Liver proteome of germ-free and colonized mice fed six dietary oils (rows 1–247 of 494)

Germ-free mice and mice carrying a gut microbiota (MPF) were fed diets based on one of six oils, and their livers were profiled by label-free DIA proteomics. The oils differ mainly in fatty acid type: palm oil is rich in saturated palmitic acid and high-oleic safflower oil in monounsaturated oleic acid. High-linoleic safflower oil supplies the omega-6 linoleic acid, and borage oil supplies gamma-linolenic acid. Echium oil carries the plant omega-3s alpha-linolenic and stearidonic acids, while fish oil provides the long-chain omega-3s EPA and DHA. The study asks whether protection by polyunsaturated fats against liver inflammation and steatohepatitis depends on gut microbes.

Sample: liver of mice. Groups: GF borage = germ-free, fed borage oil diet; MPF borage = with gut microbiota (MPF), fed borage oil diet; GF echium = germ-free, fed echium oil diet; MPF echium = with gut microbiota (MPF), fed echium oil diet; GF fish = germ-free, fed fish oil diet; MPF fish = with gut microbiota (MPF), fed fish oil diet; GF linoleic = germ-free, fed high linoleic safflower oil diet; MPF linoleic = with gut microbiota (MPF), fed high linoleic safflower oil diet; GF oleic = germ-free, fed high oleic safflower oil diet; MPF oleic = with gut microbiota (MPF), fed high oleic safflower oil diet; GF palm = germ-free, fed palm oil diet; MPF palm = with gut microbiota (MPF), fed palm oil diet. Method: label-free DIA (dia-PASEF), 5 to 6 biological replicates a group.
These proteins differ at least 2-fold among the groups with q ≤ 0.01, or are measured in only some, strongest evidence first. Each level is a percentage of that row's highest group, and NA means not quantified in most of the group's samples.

gene name,protein id,protein name,GF borage,MPF borage,GF echium,MPF echium,GF fish,MPF fish,GF linoleic,MPF linoleic,GF oleic,MPF oleic,GF palm,MPF palm
Plin2,P43883,Perilipin-2,36,50,38,66,7,17,33,74,52,100,43,93
Scd1,P13516,Acyl-CoA desaturase 1,53,56,64,82,5,24,51,84,70,95,100,75
Rpl39,P62892,Large ribosomal subunit protein eL39,69,97,77,100,72,12,62,95,70,92,89,97
Lgals1,P16045,Galectin-1,29,50,31,74,12,21,46,81,51,99,49,100
Lipa,Q9Z0M5,Lysosomal acid lipase/cholesteryl ester hydrolase,46,29,82,33,42,42,82,35,45,32,100,36
Prcp,Q7TMR0,Lysosomal Pro-X carboxypeptidase,49,46,46,35,91,100,41,33,36,33,37,34
Crot,Q9DC50,Peroxisomal carnitine O-octanoyltransferase,46,32,47,42,100,96,46,39,38,35,41,38
Gba1,P17439,Lysosomal acid glucosylceramidase,40,43,46,26,100,94,30,26,23,24,28,24
Naga,Q9QWR8,Alpha-N-acetylgalactosaminidase,49,38,54,39,100,89,56,38,49,41,45,33
Thrsp,Q62264,Thyroid hormone-inducible hepatic protein,29,54,41,57,16,20,33,56,56,100,42,67
Lpin1,Q91ZP3,Phosphatidate phosphatase LPIN1,33,100,19,47,28,62,34,74,28,76,36,79
P01878,P01878,Ig alpha chain C region,26,96,27,65,31,100,33,52,40,70,36,55
As3mt,Q91WU5,Arsenite methyltransferase,48,63,60,69,35,29,60,77,72,100,64,78
Me1,P06801,NADP-dependent malic enzyme,34,55,45,92,19,46,36,100,70,93,54,86
Naaa,Q9D7V9,N-acylethanolamine-hydrolyzing acid amidase,70,49,78,39,100,87,89,41,73,46,80,49
Ftl1,P29391,Ferritin light chain 1,65,70,20,56,20,49,37,79,31,73,43,100
Apoa4,P06728,Apolipoprotein A-IV,21,36,23,50,14,15,27,67,56,58,44,100
Gstm3,P19639,Glutathione S-transferase Mu 3,27,30,30,64,33,34,29,100,27,72,27,73
Mtnd5,P03921,NADH-ubiquinone oxidoreductase chain 5,96,57,71,85,21,55,100,68,84,98,94,69
Pld3,O35405,5'-3' exonuclease PLD3,34,30,34,33,69,100,34,41,37,42,31,39
Glb1,P23780,Beta-galactosidase,53,47,51,50,87,100,52,51,49,53,49,46
Tmem14c,Q9CQN6,Transmembrane protein 14C,76,71,93,100,33,43,88,85,99,100,90,74
Dhodh,O35435,"Dihydroorotate dehydrogenase (quinone), mitochondrial",58,52,64,45,98,100,66,46,49,42,56,47
Csad,Q9DBE0,Cysteine sulfinic acid decarboxylase,43,65,33,72,48,89,42,99,47,69,44,100
Ifi27l2b,Q8VC49,Interferon alpha-inducible protein 27-like protein 2B,29,31,31,60,29,25,29,64,32,65,46,100
Manba,Q8K2I4,Beta-mannosidase,54,49,55,46,94,100,57,46,51,51,46,47
Fads2,Q9Z0R9,Acyl-CoA 6-desaturase,65,53,100,77,24,39,58,72,76,76,76,71
Hal,P35492,Histidine ammonia-lyase,78,53,63,37,74,100,65,41,51,35,60,28
Mtnd4,P03911,NADH-ubiquinone oxidoreductase chain 4,95,44,75,67,21,66,100,60,58,77,87,49
Slc22a1,O08966,Solute carrier family 22 member 1,81,60,88,77,15,45,100,71,48,79,76,63
P01670,P01670,Ig kappa chain V-III region PC 6684,34,12,38,27,25,13,27,42,27,19,49,100
Sec61a1,P61620,Protein transport protein Sec61 subunit alpha isoform 1,100,55,73,65,19,69,91,66,59,63,99,81
Paqr9,Q6TCG2,Membrane progesterone receptor epsilon,100,56,78,65,17,58,85,93,66,59,88,88
S100a10,P08207,Protein S100-A10,38,67,47,91,31,39,47,77,63,85,67,100
Slc25a3,Q8VEM8,Solute carrier family 25 member 3,79,64,83,80,25,65,83,77,69,100,87,82
Hspb1,P14602,Heat shock protein beta-1,34,66,29,90,26,35,32,63,38,100,40,82
Pcyt2,Q922E4,Ethanolamine-phosphate cytidylyltransferase,66,74,73,82,42,49,60,90,80,100,64,89
Aldh1b1,Q9CZS1,"Aldehyde dehydrogenase X, mitochondrial",57,67,59,77,33,49,68,78,71,100,67,84
Acss3,Q14DH7,"Acyl-CoA synthetase short-chain family member 3, mitochondrial",60,63,73,100,21,43,61,90,71,91,67,92
Mrpl16,Q99N93,Large ribosomal subunit protein uL16m,71,56,72,49,100,97,71,52,62,40,63,48
Osbpl3,Q9DBS9,Oxysterol-binding protein-related protein 3,23,27,31,76,24,45,27,61,39,100,39,68
Phospho1,Q8R2H9,Phosphoethanolamine/phosphocholine phosphatase,36,43,37,87,34,35,41,64,34,65,44,100
Acaa1b,Q8VCH0,"3-ketoacyl-CoA thiolase B, peroxisomal",24,37,43,72,32,35,41,70,50,87,56,100
Uros,P51163,Uroporphyrinogen-III synthase,56,72,64,74,52,36,58,95,69,100,58,87
Elovl2,Q9JLJ4,Very long chain fatty acid elongase 2,78,64,100,62,20,39,69,51,61,66,70,62
Nnt,Q61941,"NAD(P) transhydrogenase, mitochondrial",93,63,90,78,33,55,96,76,73,84,100,77
Elane,Q3UP87,Neutrophil elastase,34,16,12,30,52,100,42,19,19,18,24,23
Pck1,Q9Z2V4,"Phosphoenolpyruvate carboxykinase, cytosolic [GTP]",42,53,44,45,87,100,39,38,41,46,31,40
Gsta2,P10648,Glutathione S-transferase A2,29,34,45,63,29,33,31,75,34,100,32,73
Retsat,Q64FW2,"All-trans-retinol 13,14-reductase",36,28,29,36,44,100,33,34,28,29,33,35
Gpcpd1,Q8C0L9,Glycerophosphocholine phosphodiesterase GPCPD1,56,44,49,51,100,83,64,51,55,38,55,43
Srxn1,Q9D975,Sulfiredoxin-1,42,62,40,77,33,37,47,86,45,94,42,100
Igfals,P70389,Insulin-like growth factor-binding protein complex acid labile subunit,86,55,68,62,84,100,73,67,51,33,72,48
Ca14,Q9WVT6,Carbonic anhydrase 14,57,36,51,32,45,100,55,39,46,30,59,38
Lyz2,P08905,Lysozyme C-2,49,35,28,45,53,100,42,42,32,54,35,62
Dap3,Q9ER88,Small ribosomal subunit protein mS29,71,60,62,56,100,95,64,61,61,49,60,52
Cpt2,P52825,"Carnitine O-palmitoyltransferase 2, mitochondrial",67,57,66,60,93,100,65,57,58,49,60,49
Pla2g15,Q8VEB4,Lysosomal phospholipase A and acyltransferase,55,56,53,52,89,100,53,48,48,55,47,56
Rnaset2a/Rnaset2b,C0HKG5,Ribonuclease T2-A,68,62,70,52,100,98,59,51,54,49,64,45
Fbxo21,Q8VDH1,F-box only protein 21,59,36,58,43,100,58,73,45,50,38,48,33
Tut1,Q8R3F9,Speckle targeted PIP5K1A-regulated poly(A) polymerase,68,83,53,50,89,100,83,48,64,36,65,55
Rpl9,P51410,Large ribosomal subunit protein uL6,60,58,57,43,100,94,54,45,49,42,50,40
Mtco2,P00405,Cytochrome c oxidase subunit 2,86,67,86,74,29,59,78,71,74,78,100,65
Gtpbp4,Q99ME9,GTP-binding protein 4,60,66,68,48,100,85,77,40,59,50,55,44
Pld4,Q8BG07,5'-3' exonuclease PLD4,62,44,64,57,97,100,67,53,58,57,60,53
Uqcrq,Q9CQ69,Cytochrome b-c1 complex subunit 8,58,58,78,44,90,100,53,54,52,41,52,31
Smpdl3a,P70158,Cyclic GMP-AMP phosphodiesterase SMPDL3A,52,51,54,62,66,100,50,67,54,64,44,63
Cyp4a14,O35728,Cytochrome P450 4A14,44,19,81,60,59,100,30,31,44,31,72,50
Il4i1,O09046,L-amino-acid oxidase,78,66,89,43,99,93,100,42,72,33,78,38
Aadat,Q9WVM8,"Kynurenine/alpha-aminoadipate aminotransferase, mitochondrial",41,38,45,42,100,76,39,36,40,35,44,30
Lin7c,O88952,Protein lin-7 homolog C,62,83,67,92,64,44,74,76,72,100,58,99
Acaa1a,Q921H8,"3-ketoacyl-CoA thiolase A, peroxisomal",38,49,52,70,45,40,52,83,65,100,63,90
Urod,P70697,Uroporphyrinogen decarboxylase,53,63,52,56,100,88,57,57,49,49,46,44
Imp3,Q921Y2,U3 small nucleolar ribonucleoprotein protein IMP3,42,47,47,43,100,81,41,37,42,30,33,39
Keg1,Q9DCY0,Glycine N-acyltransferase-like protein Keg1,58,64,68,55,100,91,61,50,49,39,49,37
Anxa5,P48036,Annexin A5,52,53,50,71,45,53,56,100,58,98,51,96
Bloc1s3,Q5U5M8,Biogenesis of lysosome-related organelles complex 1 subunit 3,54,75,60,72,38,35,58,67,59,84,63,100
Paics,Q9DCL9,Bifunctional phosphoribosylaminoimidazole carboxylase/phosphoribosylaminoimidazole succinocarboxamide synthetase,75,57,70,48,100,85,67,55,65,53,69,52
Serpina1e,Q00898,Alpha-1-antitrypsin 1-5,55,50,25,34,100,78,49,36,55,19,60,31
Ehhadh,Q9DBM2,Peroxisomal bifunctional enzyme,49,43,62,72,100,88,48,55,65,74,67,75
Fasn,P19096,Fatty acid synthase,78,93,49,88,29,60,81,100,84,96,66,94
Fads1,Q920L1,Acyl-CoA (8-3)-desaturase,72,56,100,83,23,26,59,86,83,83,82,75
Plbd1,Q8VCI0,Phospholipase B-like 1,62,48,66,54,100,97,60,51,54,62,55,52
Rex1bd,Q9CYZ6,Required for excision 1-B domain-containing protein,54,77,57,84,55,44,72,89,71,100,71,85
Nfix,P70257,Nuclear factor 1 X-type,77,78,68,64,100,99,78,53,68,43,80,46
Gas2,P11862,Growth arrest-specific protein 2,63,90,64,100,41,62,64,82,73,95,59,81
Txndc17,Q9CQM5,Thioredoxin domain-containing protein 17,62,73,66,79,49,43,67,92,71,99,61,100
Agxt,O35423,Alanine--glyoxylate aminotransferase,71,62,75,47,100,92,68,51,68,55,70,44
Fmo1,P50285,Flavin-containing monooxygenase 1,90,61,89,81,30,57,91,82,69,83,100,86
Rexo2,Q9D8S4,"Oligoribonuclease, mitochondrial",56,91,67,89,64,50,66,91,70,100,67,86
Ighm,P01872,Immunoglobulin heavy constant mu,47,12,51,36,57,39,24,41,60,21,80,100
Nbr1,P97432,Next to BRCA1 gene 1 protein,80,97,93,100,56,38,89,97,100,82,85,99
Bckdk,O55028,Branched-chain alpha-ketoacid dehydrogenase kinase,68,57,67,56,100,88,68,54,56,44,66,48
Acox1,Q9R0H0,Peroxisomal acyl-coenzyme A oxidase 1,56,44,76,74,100,96,53,55,66,62,63,68
Pah,P16331,Phenylalanine-4-hydroxylase,80,67,75,57,100,87,80,59,77,54,81,50
Epb41l5,Q8BGS1,Band 4.1-like protein 5,65,60,67,51,95,100,71,59,63,47,59,48
Pdhx,Q8BKZ9,"Pyruvate dehydrogenase protein X component, mitochondrial",56,78,65,76,54,43,64,77,76,100,63,88
Mtnd1,P03888,NADH-ubiquinone oxidoreductase chain 1,89,73,80,97,26,55,95,80,88,100,92,96
Psmb5,O55234,Proteasome subunit beta type-5,68,69,65,61,100,92,70,61,58,57,63,47
Pipox,Q9D826,Peroxisomal sarcosine oxidase,77,63,72,49,100,94,74,60,71,59,66,57
Herpud1,Q9JJK5,Homocysteine-responsive endoplasmic reticulum-resident ubiquitin-like domain member 1 protein,56,100,59,84,44,53,59,78,56,92,61,89
Tubb2a,Q7TMM9,Tubulin beta-2A chain,64,92,63,80,48,35,64,80,66,100,54,67
Mtfp1,Q9CRB8,Mitochondrial fission process protein 1,65,55,68,49,70,100,65,51,54,45,58,41
Ighg2b,P01867,Immunoglobulin heavy constant gamma 2B,27,19,17,22,13,24,12,48,21,27,28,100
Nsun5,Q8K4F6,28S rRNA (cytosine-C(5))-methyltransferase,58,54,57,54,100,67,64,41,60,33,45,24
Rps2,P25444,Small ribosomal subunit protein uS5,55,62,53,43,100,81,61,50,55,43,54,39
Mtco1,P00397,Cytochrome c oxidase subunit 1,98,56,84,89,27,70,99,71,75,65,100,86
Upb1,Q8VC97,Beta-ureidopropionase,53,35,61,40,100,54,63,47,68,36,61,40
Jchain,P01592,Immunoglobulin J chain,44,100,43,85,46,86,39,66,53,78,57,86
Hao1,Q9WU19,2-Hydroxyacid oxidase 1,45,55,56,45,100,79,55,57,66,61,54,56
Mpdu1,Q9R0Q9,Mannose-P-dolichol utilization defect 1 protein,75,62,74,78,28,63,100,83,71,83,81,74
Fth1,P09528,Ferritin heavy chain,72,83,34,57,31,64,48,79,42,75,65,100
Mov10,P23249,Putative helicase MOV-10,76,59,68,56,96,100,74,63,62,51,71,49
Dguok,Q9QX60,"Deoxyguanosine kinase, mitochondrial",74,55,75,53,78,100,70,45,56,43,63,46
Slc25a10,Q9QZD8,Mitochondrial dicarboxylate carrier,86,63,85,82,33,58,78,90,79,100,81,70
Nol3,Q9D1X0,Nucleolar protein 3,42,57,33,73,28,38,38,62,48,100,40,89
Gnai1,B2RSH2,Guanine nucleotide-binding protein G(i) subunit alpha-1,12,NA,31,29,100,57,31,35,61,52,36,30
Hsd3b5,Q61694,NADPH-dependent 3-keto-steroid reductase Hsd3b5,94,83,85,58,69,95,68,49,76,37,100,20
Q9D7E4,Q9D7E4,UPF0449 protein C19orf25 homolog,39,85,53,100,54,36,69,92,68,97,38,93
Ddx18,Q8K363,ATP-dependent RNA helicase DDX18,62,49,56,55,100,81,64,39,65,41,58,43
Mtrex,Q9CZU3,Exosome RNA helicase MTR4,74,55,71,54,100,93,79,60,72,48,67,48
Mtch2,Q791V5,Mitochondrial carrier homolog 2,96,71,83,86,31,66,89,72,73,100,79,81
Serpinb8,O08800,Serpin B8,84,74,91,87,42,43,75,78,91,99,96,100
St3gal3,P97325,"CMP-N-acetylneuraminate-beta-1,4-galactoside alpha-2,3-sialyltransferase",96,99,100,83,18,37,93,99,79,90,91,90
Cyp7a1,Q64505,Cytochrome P450 7A1,87,39,56,40,24,48,81,58,61,46,100,47
Rpl7l1,Q9D8M4,Large ribosomal subunit protein uL30-like 1,38,50,35,41,81,100,38,40,36,42,49,28
Snrpc,Q62241,U1 small nuclear ribonucleoprotein C,61,100,68,71,68,42,78,85,73,90,70,75
Slc25a15,Q9WVD5,Mitochondrial ornithine transporter 1,100,70,87,68,34,68,83,70,70,81,87,82
Hsd17b6,Q9R092,17-beta-hydroxysteroid dehydrogenase type 6,67,48,71,62,88,100,64,40,36,62,56,38
Cyp4a10,O88833,Cytochrome P450 4A10,44,25,67,74,51,100,37,36,61,34,81,71
Rps28,P62858,Small ribosomal subunit protein eS28,49,77,47,77,56,39,54,76,51,100,43,96
Ddx47,Q9CWX9,Probable ATP-dependent RNA helicase DDX47,71,77,67,60,100,90,55,55,52,49,55,46
Asgr2,P24721,Asialoglycoprotein receptor 2,93,69,81,53,86,100,86,44,58,49,88,41
Mrps34,Q9JIK9,Small ribosomal subunit protein mS34,52,57,57,50,100,99,46,45,54,37,55,46
Nnmt,O55239,Nicotinamide N-methyltransferase,94,68,77,43,81,100,65,48,67,40,67,46
Rps5,P97461,Small ribosomal subunit protein uS7,54,67,56,48,93,100,54,54,47,58,42,48
Utp20,Q5XG71,Small subunit processome component 20 homolog,50,NA,45,NA,100,95,NA,38,NA,NA,NA,NA
Ggcx,Q9QYC7,Vitamin K-dependent gamma-carboxylase,93,71,94,78,29,59,90,88,77,71,100,83
Pafah2,Q8VDG7,"Platelet-activating factor acetylhydrolase 2, cytoplasmic",73,59,74,95,45,63,67,78,74,100,80,91
Serpinb1a,Q9D154,Leukocyte elastase inhibitor A,77,40,98,50,63,100,70,32,50,50,76,48
Dhcr24,Q8VCH6,Delta(24)-sterol reductase,100,60,70,65,25,49,64,62,60,68,70,43
Ubxn2a,Q99KJ0,UBX domain-containing protein 2A,44,61,43,100,29,37,49,93,60,79,38,100
Aldh3a2,P47740,Aldehyde dehydrogenase family 3 member A2,76,58,86,100,38,57,77,99,74,94,84,98
Upp2,Q8CGR7,Uridine phosphorylase 2,50,39,62,41,67,55,100,40,72,38,52,27
H2-Q10,P01898,"H-2 class I histocompatibility antigen, Q10 alpha chain",56,59,58,95,43,45,49,96,73,96,72,100
Nfia,Q02780,Nuclear factor 1 A-type,75,66,64,60,87,100,75,53,67,49,61,51
Cyp27a1,Q9DBG1,"Sterol 26-hydroxylase, mitochondrial",79,68,89,80,41,62,74,75,66,97,100,99
Glb1l,Q8VC60,Beta-galactosidase-1-like protein,57,50,47,53,100,78,58,41,56,40,48,48
Hamp,Q9EQ21,Hepcidin,89,83,16,36,NA,31,15,51,NA,100,46,95
Stt3a,P46978,Dolichyl-diphosphooligosaccharide--protein glycosyltransferase subunit STT3A,100,69,85,75,32,73,88,67,63,66,85,82
Cdc42ep4,Q9JM96,Cdc42 effector protein 4,45,89,66,100,49,20,58,76,76,74,55,53
Ctss,O70370,Cathepsin S,44,42,43,62,87,100,43,55,41,60,45,65
Pam16,Q9CQV1,Mitochondrial import inner membrane translocase subunit TIM16,62,57,63,37,70,100,62,52,54,41,61,49
Gstt2,Q61133,Glutathione S-transferase theta-2,67,52,76,60,100,80,64,54,61,62,57,45
Utp18,Q5SSI6,U3 small nucleolar RNA-associated protein 18 homolog,69,68,74,73,100,87,66,59,66,48,73,44
Pgp,Q8CHP8,Glycerol-3-phosphate phosphatase,57,80,64,67,47,47,57,85,63,100,56,81
Mthfd1l,Q3V3R1,"Monofunctional C1-tetrahydrofolate synthase, mitochondrial",51,69,30,67,49,52,58,89,63,100,44,93
Snrpb2,Q9CQI7,U2 small nuclear ribonucleoprotein B'',63,62,67,46,85,100,78,46,62,49,55,43
Arpp19,P56212,cAMP-regulated phosphoprotein 19,59,81,69,88,60,36,69,86,78,100,72,93
Marchf5,Q3KNM2,E3 ubiquitin-protein ligase MARCHF5,93,55,72,85,32,74,85,74,88,86,99,100
Hnf4a,P49698,Hepatocyte nuclear factor 4-alpha,72,70,67,59,74,100,58,51,55,38,66,55
Cand1,Q6ZQ38,Cullin-associated NEDD8-dissociated protein 1,76,52,62,56,90,100,70,54,55,45,63,53
Gale,Q8R059,UDP-glucose 4-epimerase,57,68,65,76,55,46,68,88,83,100,65,69
Mms19,Q9D071,MMS19 nucleotide excision repair protein homolog,87,55,61,57,95,100,82,58,59,47,80,49
Faah,O08914,Fatty-acid amide hydrolase 1,85,62,83,81,35,69,86,80,72,89,100,96
Ugt1a6,Q64435,UDP-glucuronosyltransferase 1A6,92,62,100,84,29,76,90,82,70,82,94,94
Nus1,Q99LJ8,Dehydrodolichyl diphosphate synthase complex subunit Nus1,50,59,56,94,40,44,52,100,67,93,62,100
Phyh,O35386,"Phytanoyl-CoA dioxygenase, peroxisomal",48,50,60,58,100,67,60,57,66,58,58,54
Prxl2a,Q9CYH2,Peroxiredoxin-like 2A,64,63,70,81,47,67,67,93,72,85,81,100
Rcl1,Q9JJT0,RNA 3'-terminal phosphate cyclase-like protein,61,49,62,56,100,92,68,58,65,40,61,53
Gys2,Q8VCB3,"Glycogen [starch] synthase, liver",94,68,79,64,90,100,89,70,79,54,85,44
Ugt1a1,Q63886,UDP-glucuronosyltransferase 1A1,89,58,100,73,33,59,83,79,68,68,100,61
Sfxn2,Q925N2,Sideroflexin-2,79,53,87,73,31,57,81,71,77,90,100,73
Plin3,Q9DBG5,Perilipin-3,55,72,64,100,50,46,61,85,82,90,71,69
S100a9,P31725,Protein S100-A9,40,26,23,62,43,44,45,48,19,78,26,100
Apoc3,P33622,Apolipoprotein C-III,39,83,41,73,50,33,40,100,54,88,36,68
Cpt1a,P97742,"Carnitine O-palmitoyltransferase 1, liver isoform",93,55,95,71,35,60,85,77,74,74,100,89
Ugt2a3,Q8BWQ1,UDP-glucuronosyltransferase 2A3,100,60,89,65,29,72,84,71,64,59,90,76
Gm2a,Q60648,Ganglioside GM2 activator,47,82,55,83,52,84,70,81,74,92,57,100
Agpat2,Q8K3K7,1-acyl-sn-glycerol-3-phosphate acyltransferase beta,76,52,89,89,27,63,74,73,81,100,95,91
Apoa5,Q8C7G5,Apolipoprotein A-V,72,86,57,88,38,50,64,100,77,95,87,84
Lhpp,Q9D7I5,Phospholysine phosphohistidine inorganic pyrophosphate phosphatase,97,79,95,66,58,42,93,87,100,83,86,94
Aox3,G3X982,Aldehyde oxidase 3,71,74,65,57,96,100,63,60,48,62,64,51
Fhl3,Q9R059,Four and a half LIM domains protein 3,74,56,64,74,67,36,75,86,77,100,58,100
Gulo,P58710,L-gulonolactone oxidase,100,75,83,71,44,67,81,78,83,87,99,80
Mbl2,P41317,Mannose-binding protein C,64,76,61,76,53,48,64,90,62,83,64,100
Adat2,Q6P6J0,tRNA-specific adenosine deaminase 2,67,71,83,84,81,34,71,90,73,100,62,86
Ppp2r1b,Q7TNP2,Serine/threonine-protein phosphatase 2A 65 kDa regulatory subunit A beta isoform,77,77,74,62,100,86,77,65,75,56,61,48
Slc10a1,O08705,Hepatic sodium/bile acid cotransporter,80,46,54,56,56,19,100,62,58,61,68,27
Rpl18,P35980,Large ribosomal subunit protein eL18,43,69,50,47,59,100,37,55,41,35,44,47
Galc,P54818,Galactocerebrosidase,74,54,57,52,87,100,64,48,39,50,49,48
Rbbp5,Q8BX09,Retinoblastoma-binding protein 5,73,52,73,55,100,80,59,54,61,47,67,45
Rab18,P35293,Ras-related protein Rab-18,65,63,62,69,45,55,61,81,67,100,54,99
Mcm6,P97311,DNA replication licensing factor MCM6,68,46,54,81,35,59,53,75,55,99,46,100
Rpia,P47968,Ribose-5-phosphate isomerase,61,70,64,100,44,60,64,99,85,93,62,88
Itprid2,Q922B9,Protein ITPRID2,80,87,83,100,66,43,80,89,90,84,86,94
Dgka,O88673,Diacylglycerol kinase alpha,26,45,63,38,92,100,41,28,38,29,40,39
Ufsp1,Q9CZP0,Ufm1-specific protease 1,51,80,78,73,74,34,48,61,92,100,59,65
Tbcel,Q8C5W3,Tubulin-specific chaperone cofactor E-like protein,67,82,83,100,51,45,58,90,82,89,76,82
S100a11,P50543,Protein S100-A11,38,55,39,63,44,37,54,74,54,100,48,97
Cyld,Q80TQ2,Ubiquitin carboxyl-terminal hydrolase CYLD,59,42,40,44,65,100,53,41,46,29,53,31
Gck,P52792,Hexokinase-4,74,77,75,80,46,57,83,95,100,94,89,93
Dnase2,P56542,Deoxyribonuclease-2-alpha,48,53,54,73,75,100,55,74,61,75,56,78
Asl,Q91YI0,Argininosuccinate lyase,82,70,69,52,81,100,74,62,69,53,70,48
Kyat1,Q8BTY1,Kynurenine--oxoglutarate transaminase 1,77,82,77,57,96,100,80,58,74,61,72,44
Slc25a20,Q9Z2Z6,Mitochondrial carnitine/acylcarnitine carrier protein,79,61,80,87,39,66,80,95,78,100,85,92
Erp29,P57759,Endoplasmic reticulum resident protein 29,59,77,60,81,62,48,62,73,62,93,56,100
Axl,Q00993,Tyrosine-protein kinase receptor UFO,38,NA,19,43,62,78,NA,57,48,61,33,100
Apoc1,P34928,Apolipoprotein C-I,36,87,51,90,39,35,42,70,64,90,36,100
Cul4b,A2A432,Cullin-4B,82,60,71,60,86,100,85,61,68,58,63,50
Apoh,Q01339,Beta-2-glycoprotein 1,46,65,47,74,38,41,58,99,75,65,64,100
Abhd4,Q8VD66,(Lyso)-N-acylphosphatidylethanolamine lipase,74,54,63,84,87,100,44,77,43,75,54,76
Adipoq,Q60994,Adiponectin,76,64,46,80,39,50,55,74,60,72,68,100
Acyp2,P56375,Acylphosphatase-2,50,73,48,64,43,44,57,96,48,100,50,91
Apoa1,Q00623,Apolipoprotein A-I,30,37,29,58,29,25,44,66,57,42,57,100
Cul2,Q9D4H8,Cullin-2,72,58,65,59,91,100,70,57,62,50,67,58
Bid,P70444,BH3-interacting domain death agonist,62,63,88,60,100,93,69,66,68,67,62,44
Acmsd,Q8R519,2-amino-3-carboxymuconate-6-semialdehyde decarboxylase,98,94,93,44,99,100,77,47,84,55,89,36
Ints7,Q7TQK1,Integrator complex subunit 7,78,73,49,65,79,100,86,71,63,30,73,49
Cyp2c40,P56657,Cytochrome P450 2C40,93,67,91,75,38,61,100,52,81,69,96,92
Rps15a,P62245,Small ribosomal subunit protein uS8,60,61,61,58,90,100,65,60,52,50,62,52
Ugt1a9,Q62452,UDP-glucuronosyltransferase 1A9,77,51,77,90,36,48,83,100,73,77,81,99
Krt8,P11679,"Keratin, type II cytoskeletal 8",57,81,67,78,53,49,67,72,71,100,64,87
Ints10,Q8K2A7,Integrator complex subunit 10,67,53,57,53,84,100,75,46,43,45,58,35
Mgmt,P26187,Methylated-DNA--protein-cysteine methyltransferase,64,72,76,100,48,54,64,93,65,88,78,98
Ddx49,Q4FZF3,Probable ATP-dependent RNA helicase DDX49,55,81,NA,NA,86,100,33,NA,88,NA,25,NA
Znf706,Q9D115,Zinc finger protein 706,32,74,77,55,34,35,70,55,45,100,38,84
Slco1a4,Q9EP96,Solute carrier organic anion transporter family member 1A4,88,39,83,49,38,45,82,65,81,41,100,54
Ybx3,Q9JKB3,Y-box-binding protein 3,70,68,79,92,65,34,68,79,89,89,100,54
Igf2bp2,Q5SF07,Insulin-like growth factor 2 mRNA-binding protein 2,60,92,48,93,59,84,50,100,61,93,58,78
Rbp4,Q00724,Retinol-binding protein 4,48,58,55,100,70,56,61,78,64,90,57,86
Pdlim2,Q8R1G6,PDZ and LIM domain protein 2,38,36,57,72,39,NA,48,91,49,100,43,80
Mme,Q61391,Neprilysin,60,64,69,93,43,67,66,87,63,100,81,86
Lsm1,Q8VC85,U6 snRNA-associated Sm-like protein LSm1,58,64,55,85,57,48,54,97,85,78,60,100
Syap1,Q9D5V6,Synapse-associated protein 1,77,91,89,100,73,48,68,100,98,88,99,98
Mgst3,Q9CPU4,"Glutathione S-transferase 3, mitochondrial",81,53,76,55,26,53,69,89,68,75,79,100
Tmt1b,Q9DD20,Thiol S-methyltransferase TMT1B,98,63,96,96,43,74,89,96,90,90,100,87
Nelfcd,Q922L6,Negative elongation factor D,80,62,87,54,100,92,92,55,74,44,76,58
Pole3,Q9JKP7,DNA polymerase epsilon subunit 3,58,94,76,88,56,41,52,85,61,100,63,86
Capg,P24452,Macrophage-capping protein,44,41,35,62,32,49,46,54,42,100,41,73
Atp6v1d,P57746,V-type proton ATPase subunit D,62,67,67,53,96,100,75,51,72,45,62,44
Gosr1,O88630,Golgi SNAP receptor complex member 1,72,92,86,100,59,50,70,83,89,76,87,83
Rapgef4,Q9EQZ6,Rap guanine nucleotide exchange factor 4,59,50,60,72,100,92,77,61,63,55,71,60
Cyp3a11,Q64459,Cytochrome P450 3A11,58,45,77,95,37,82,85,100,58,73,51,46
Chia,Q91XA9,Acidic mammalian chitinase,NA,NA,30,31,44,100,41,31,NA,NA,47,45
Rpn2,Q9DBG6,Dolichyl-diphosphooligosaccharide--protein glycosyltransferase subunit 2,96,71,90,74,38,76,84,86,72,78,100,94
Ndufb1,P0DN34,NADH dehydrogenase [ubiquinone] 1 beta subcomplex subunit 1,68,63,63,52,77,100,69,56,60,54,65,46

Lipogenic enzymes and regulators such as Scd1, Thrsp and Fads2 are lowest in the fish-oil groups, which fits the known suppression of SREBP-1c–driven lipogenesis by EPA and DHA. Lysosomal hydrolases (Gba1, Naga, Prcp, Pld3) and peroxisomal Crot instead peak with fish oil. The Ig alpha chain is consistently higher in colonized than in germ-free livers, as expected from the low IgA levels of germ-free animals.